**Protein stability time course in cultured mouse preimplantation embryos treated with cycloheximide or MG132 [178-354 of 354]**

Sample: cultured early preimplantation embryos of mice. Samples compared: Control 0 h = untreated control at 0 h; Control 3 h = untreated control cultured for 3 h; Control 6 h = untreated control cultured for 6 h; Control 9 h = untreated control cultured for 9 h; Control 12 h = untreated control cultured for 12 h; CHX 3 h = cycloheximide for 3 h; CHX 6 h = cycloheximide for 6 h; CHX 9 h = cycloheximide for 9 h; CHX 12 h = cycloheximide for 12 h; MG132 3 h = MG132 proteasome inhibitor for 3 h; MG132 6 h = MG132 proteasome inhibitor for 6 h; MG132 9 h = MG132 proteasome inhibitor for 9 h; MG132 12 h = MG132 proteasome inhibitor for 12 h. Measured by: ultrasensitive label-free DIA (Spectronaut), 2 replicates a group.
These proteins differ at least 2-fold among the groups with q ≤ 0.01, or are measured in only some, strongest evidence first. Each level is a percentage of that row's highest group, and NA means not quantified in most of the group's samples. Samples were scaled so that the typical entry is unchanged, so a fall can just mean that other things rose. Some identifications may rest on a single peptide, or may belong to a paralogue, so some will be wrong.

Gene name	Control 0 h	Control 3 h	Control 6 h	Control 9 h	Control 12 h	CHX 3 h	CHX 6 h	CHX 9 h	CHX 12 h	MG132 3 h	MG132 6 h	MG132 9 h	MG132 12 h
Prxl2b	41	64	51	43	49	64	69	39	100	44	23	52	67
Rpl14	100	74	62	61	64	78	60	84	67	30	32	63	63
Chd4	78	79	79	89	100	65	57	50	35	60	60	81	80
Axl	30	61	72	55	19	63	65	78	100	68	53	41	79
Chmp4b	100	95	83	25	70	85	37	68	77	73	66	76	37
Smarca5	96	77	79	94	100	71	61	44	35	53	47	89	83
Ybx1	100	42	36	38	42	54	50	42	61	70	63	69	68
Erp44	100	51	23	34	29	55	42	42	46	66	60	74	60
Ddb2	70	98	99	77	59	82	61	55	30	83	73	100	67
Gtf2b	97	59	55	72	94	43	44	33	35	90	92	100	87
Patl2	100	62	53	43	33	65	68	60	68	56	57	83	64
Cmtm2a	NA	37	41	27	47	56	22	36	20	58	100	74	70
Mgp	34	90	46	34	21	81	100	72	91	84	65	57	49
Hells	77	100	77	73	85	58	43	31	30	79	66	89	84
Dnmt1	83	74	77	75	84	77	74	100	79	36	39	87	70
Elavl2	100	58	50	39	35	69	63	59	74	61	53	78	73
Tiparp	55	64	88	57	100	36	38	37	27	39	44	49	48
Hif1an	46	23	47	36	70	46	60	89	100	77	73	87	68
Oosp3	82	94	82	65	54	74	59	52	32	100	97	83	85
Eed	63	80	69	99	100	49	55	35	36	66	58	79	77
Chek1	99	92	89	78	100	73	63	51	46	90	72	81	78
Accsl	58	84	84	100	98	50	54	43	33	70	66	78	78
Hnrnpc	76	84	79	86	100	64	75	75	56	37	45	75	75
Tex30	98	64	38	38	37	61	43	24	32	100	66	67	85
Ctnnb1	47	58	80	96	100	52	50	47	43	57	58	56	65
Rpl34	100	77	61	34	61	84	60	74	69	40	31	78	50
Ovgp1	46	91	67	59	25	75	75	100	61	98	88	77	62
Rnf20	99	92	100	57	62	79	60	41	40	86	77	100	94
Saraf	100	73	69	28	31	68	49	29	35	91	86	68	67
Dda1	76	84	87	81	58	74	43	33	33	100	82	72	59
Rbm27	42	35	65	87	100	34	36	38	55	26	40	43	48
Spats2	100	52	54	46	55	67	64	45	46	42	30	92	72
Racgap1	89	59	68	69	100	62	47	65	48	34	25	60	59
Pcbp1	39	77	96	96	79	72	69	100	70	61	69	64	63
Ice1	100	70	90	95	76	61	42	35	32	58	57	90	97
Mtch2	31	56	30	65	49	75	51	39	56	22	29	57	100
Rsl1d1	42	70	93	93	100	53	47	42	47	41	34	74	62
Gtsf1	100	60	43	31	32	53	51	26	42	91	91	52	45
Khdc1b	65	91	100	83	91	63	46	43	37	97	85	91	98
Foxo3	74	63	66	95	100	54	36	30	33	76	72	67	67
Derl3	62	65	48	26	32	79	76	33	40	100	61	91	93
Oosp1	100	97	89	59	51	59	35	37	33	82	82	74	73
Fn3krp	100	82	73	41	48	86	79	58	44	100	97	88	80
Siah1b	91	81	61	39	66	68	35	49	35	93	97	100	68
Kifc3	34	100	94	99	86	66	52	24	23	69	68	82	63
Pld1	56	64	75	84	100	54	52	52	46	49	46	61	62
Rnf185	46	60	97	90	100	38	44	38	41	56	65	43	43
Gatad2b	82	59	78	65	100	54	27	35	27	33	58	65	70
Rubcn	56	62	72	100	92	51	62	80	53	40	44	85	67
Trip12	74	62	64	76	100	65	51	47	40	61	55	72	63
Eny2	91	91	90	65	54	69	26	39	33	100	100	97	64
Scyl2	40	47	64	86	100	40	45	43	41	47	46	52	55
Rps6	100	70	73	68	73	80	69	89	74	40	45	83	69
Dnmt3l	93	77	64	70	40	83	69	47	46	100	90	83	90
Herc2	84	72	74	100	90	59	52	42	31	52	49	89	77
Tcf20	66	50	81	70	100	49	35	46	46	42	29	53	63
Vma21	25	61	39	63	43	53	71	68	100	73	64	49	67
Cry1	73	70	96	95	100	60	39	36	33	68	82	82	69
Lrrc40	51	64	73	89	100	49	51	48	45	57	58	59	62
Hif1a	62	71	67	77	76	73	32	48	31	80	97	100	85
Tcl1a	38	73	83	100	73	47	52	62	45	59	74	65	69
Trim11	55	67	85	100	79	58	44	47	32	60	71	60	77
Rpl3	100	72	61	55	73	71	56	75	63	30	31	77	49
Sumo3	100	77	83	31	58	99	53	85	97	76	64	61	41
Psrc1	86	76	70	34	53	81	47	35	45	100	66	72	47
Stmn1	54	36	80	57	57	55	87	87	100	35	48	30	43
Cstf1	80	97	100	70	72	73	60	45	36	77	80	85	77
Bod1	79	79	100	84	84	54	46	43	42	78	74	56	51
Iqgap2	64	64	67	86	100	54	58	46	47	60	54	61	64
Rps3a	100	72	63	61	71	76	65	71	65	38	36	70	52
Fam83g	100	69	55	51	46	80	65	75	52	77	78	97	80
Rpl6	100	67	60	62	72	70	63	79	66	32	37	82	62
Fam241b	34	63	63	70	100	37	54	51	60	55	47	36	57
Sptbn1	62	59	69	87	100	56	54	48	42	48	48	69	65
Zcchc8	66	83	100	84	46	60	56	59	46	69	93	84	70
Wtap	61	65	95	92	100	45	41	45	37	50	53	55	49
Rps14	100	82	72	77	83	84	89	75	78	45	50	84	74
Pole4	64	85	66	64	55	83	52	41	51	100	100	75	72
Lrpap1	100	79	69	46	37	78	57	46	45	85	78	56	49
Rps7	98	88	81	80	86	85	70	100	76	44	58	93	79
Ddx3x	87	79	80	87	100	67	62	75	61	48	46	89	71
Dock9	73	81	57	90	100	81	90	55	62	69	32	81	79
Ythdf3	81	54	64	84	100	50	51	44	46	43	44	79	69
Ahctf1	72	67	89	92	100	59	50	48	42	44	35	69	70
Stard13	63	73	86	100	99	58	59	51	48	66	61	75	72
Larp4	90	76	100	76	78	65	40	35	47	54	46	79	55
Dicer1	86	81	78	86	81	71	60	47	43	64	71	100	88
Kif2a	100	66	61	68	81	70	69	72	63	48	45	87	74
Slbp	45	62	100	59	73	50	43	51	36	41	37	37	42
Ubap2	92	86	70	71	47	86	66	68	81	90	100	87	82
Rpusd4	100	76	69	52	58	78	63	45	37	55	46	70	45
Hnrnpu	84	76	74	74	100	70	57	60	51	34	47	66	62
Rcc1	60	47	56	95	100	70	56	47	53	43	35	66	62
Alg13	91	90	61	53	39	91	92	83	90	92	75	100	87
Phf23	55	92	90	100	96	78	63	49	37	45	51	81	99
Rps9	100	80	73	60	78	78	75	88	70	41	37	79	59
Csnk1e	100	84	60	34	36	82	55	67	40	83	66	84	69
Kdm6a	95	97	98	60	65	73	61	50	36	89	92	100	92
Pard3	69	73	77	85	100	65	55	45	43	66	62	78	67
Ccdc6	58	58	80	100	90	57	60	86	66	58	68	56	49
Taf5	77	85	69	72	67	80	51	33	35	96	90	85	100
Resf1	100	82	77	81	84	78	58	45	36	64	56	80	75
Zbed3	46	61	98	94	100	51	46	76	62	48	65	47	49
Map4k5	60	67	88	76	100	61	53	55	40	58	50	62	56
Mastl	46	86	89	100	70	70	68	56	46	63	68	67	69
Rpl27a	100	57	55	59	61	81	63	63	59	38	42	67	47
Cep57l1	100	93	100	80	68	67	59	42	43	71	76	92	100
Maip1	58	65	75	78	87	95	100	86	55	39	95	34	88
Rps8	100	68	58	66	77	80	76	77	68	43	42	79	73
Kdm1a	66	76	95	100	91	68	71	52	39	91	73	81	98
Papss1	70	80	86	79	90	62	37	40	46	65	90	100	89
Dek	57	57	65	78	100	56	45	44	37	66	54	56	53
Fxr2	100	73	66	59	65	82	73	71	66	42	49	87	76
Kdsr	57	84	77	60	38	76	100	78	74	91	73	81	71
Myo18a	100	71	71	76	75	82	77	80	72	46	47	93	77
Mtus1	94	66	76	81	100	57	53	58	55	50	47	74	73
Ptbp2	94	89	81	84	77	85	81	98	76	46	55	100	84
Myo1c	57	59	57	100	92	51	62	47	39	42	43	78	72
Sun1	93	100	82	60	58	74	56	39	41	76	67	94	84
Acad11	87	85	66	91	91	87	100	93	87	51	42	94	89
Wapl	78	92	94	97	93	65	61	46	47	93	84	100	87
Kif14	100	63	60	71	86	66	55	48	43	47	48	84	64
Aspm	100	65	67	37	73	59	51	53	56	68	54	66	54
Lsm14b	70	69	89	77	60	78	70	100	83	45	49	86	65
Rbm14	98	75	88	71	100	65	60	51	58	41	40	63	45
Usp28	50	63	79	96	100	52	61	55	48	58	65	66	68
Fxr1	90	73	63	61	69	80	72	75	66	50	48	100	73
Dnaaf5	43	79	87	100	84	58	60	56	52	72	76	71	79
Eif5b	100	65	69	74	97	81	70	76	73	48	45	87	76
Slc39a10	87	63	66	48	52	79	40	47	54	96	100	72	76
Myef2	62	56	69	73	100	54	56	40	40	45	43	61	52
Mvp	93	78	78	87	94	81	74	100	74	46	55	83	76
Znfx1	89	80	78	85	70	76	68	55	46	76	69	100	82
Ptgfrn	76	82	81	66	45	70	79	79	100	91	84	70	61
Cetn2	79	68	79	51	38	76	53	54	42	88	100	69	69
Txndc12	71	78	62	66	45	75	78	60	64	86	100	76	58
Ktn1	100	68	73	62	82	74	61	68	57	44	49	85	74
Rpl13	100	78	62	61	70	82	70	80	56	41	42	81	61
Xrn2	78	91	91	100	94	79	69	64	49	78	75	83	86
Erlin2	90	67	75	95	90	80	100	84	98	47	42	85	81
Cep55	62	72	90	85	100	61	48	54	53	61	63	60	64
Abcf1	100	70	72	73	81	91	82	84	67	56	47	84	70
H4c1	67	91	81	90	100	60	49	55	39	64	63	81	79
Rnps1	88	80	75	85	81	79	60	47	50	98	100	97	91
Mthfd2	58	63	70	100	84	61	54	54	45	58	69	61	60
Cit	91	75	77	88	100	75	67	73	66	55	48	80	74
Cstf2	95	78	90	56	45	81	78	74	93	100	100	71	69
Raf1	64	74	87	94	100	48	49	45	55	61	61	53	62
Trps1	81	65	93	60	100	62	53	49	44	49	41	57	56
Rbbp7	69	83	91	88	80	64	50	61	43	66	100	83	73
Top2a	100	77	67	79	77	84	84	69	53	44	40	96	88
Hdlbp	100	69	62	68	74	74	68	68	61	49	51	91	75
Flcn	70	63	83	93	96	82	59	49	49	100	72	72	78
Gamt	56	68	46	68	54	100	71	94	70	53	61	92	45
Top3b	100	77	60	75	71	75	76	76	64	48	43	82	68
Mbtd1	66	77	89	100	89	53	54	45	49	63	71	68	78
Ints9	65	77	63	55	49	73	80	63	48	71	97	100	79
Eif3a	100	76	77	82	89	82	77	90	81	49	48	90	79
Eif3d	100	75	75	78	86	78	83	99	73	49	56	92	78
Pole3	60	87	87	87	48	71	53	46	44	70	100	65	72
Edc4	79	75	72	94	89	74	78	82	64	47	54	100	81
Phgdh	100	57	59	52	86	73	63	68	71	54	54	45	50
Pold3	100	68	55	56	59	69	64	46	51	69	58	70	71
Cnot2	100	58	84	72	73	78	77	82	85	49	46	71	59
Rps13	100	78	71	86	78	82	82	88	77	47	46	87	74
Itpr1	89	63	56	66	46	62	72	73	57	64	69	100	87
Anln	94	85	84	96	100	71	63	55	49	69	62	81	86
Uhrf1	83	78	84	82	82	76	68	100	80	46	55	83	70
Hnrnpl	94	79	85	89	100	76	73	73	66	47	58	87	77
Phb2	78	91	85	76	82	82	70	100	79	49	57	89	70
Whamm	53	67	73	92	100	58	54	46	55	54	51	65	64
Brap	80	72	74	83	100	64	61	49	51	76	72	77	81
Rpl30	79	90	66	67	77	88	92	90	82	49	58	98	100
Ttk	100	76	78	80	87	85	66	60	49	74	79	79	74
Smchd1	91	79	81	96	97	81	80	77	76	58	48	100	79
Rps4x	100	82	72	77	77	84	81	89	76	48	49	90	72
Dlat	97	78	70	90	100	89	97	90	89	59	49	91	92